== Polar metabolites (negative-mode LC-MS) in human MDS-L cells after OT82 or homoharringtonine treatment ==

MDS-L is a human cell line derived from high-risk myelodysplastic syndrome, a clonal disorder of blood stem and progenitor cells. The cells were left untreated (DMSO vehicle) or treated for 24 h with 1 nM or 100 nM OT82, or with 100 nM homoharringtonine (HHT). OT82 inhibits NAMPT, the rate-limiting enzyme that recycles nicotinamide into NAD, so it starves cells of NAD. HHT, also called omacetaxine, blocks protein synthesis at the ribosome.

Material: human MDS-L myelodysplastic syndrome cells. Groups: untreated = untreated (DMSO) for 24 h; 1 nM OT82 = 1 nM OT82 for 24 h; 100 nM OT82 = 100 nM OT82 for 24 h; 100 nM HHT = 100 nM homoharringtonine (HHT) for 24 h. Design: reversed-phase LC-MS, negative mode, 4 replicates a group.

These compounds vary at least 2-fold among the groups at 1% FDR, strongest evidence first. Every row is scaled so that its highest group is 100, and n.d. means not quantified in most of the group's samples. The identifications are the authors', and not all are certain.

metabolite	untreated	1 nM OT82	100 nM OT82	100 nM HHT
Hexose phosphate	10	31	100	4
Arabitol or Xylitol or Ribitol	43	55	100	7
Sugar alcohol	8	28	100	12
Glyceraldehyde 3-phosphate or Dihydroxyacetone phosphate	44	56	100	4
Fructose 1,6-bisphosphate	6	17	100	4
Malic acid	58	100	71	13
Fumaric acid	58	100	89	14
Phosphocreatine	26	25	100	13
AMP	93	100	34	20
2-Hydroxyglutaric acid	100	75	44	30
2-Aminomuconic acid	73	100	93	22
trans-4-Hydroxyproline	82	97	100	22
Allantoic acid	73	98	100	31
UDP-N-acetylglucosamine	40	40	31	100
2-Phosphoglyceric acid or 3-Phosphoglyceric acid	97	79	100	14
Glycerol 3-phosphate	100	89	41	35
2-Oxoglutaric acid	100	83	51	33
Taurine	100	87	70	19
Dimethylglycine	100	98	57	29
Dehydroascorbic acid	72	100	29	24
Pyruvic acid	54	64	100	40
CTP	57	55	47	100

Hexose phosphate, fructose 1,6-bisphosphate and the triose phosphates all peak at 100 nM OT82, while 3-phosphoglycerate stays near untreated levels. That pattern is expected when a shortage of NAD limits glyceraldehyde-3-phosphate dehydrogenase. HHT-treated cells show the lowest levels for most metabolites, which probably reflects their general toxicity and the dying cells, not a specific pathway.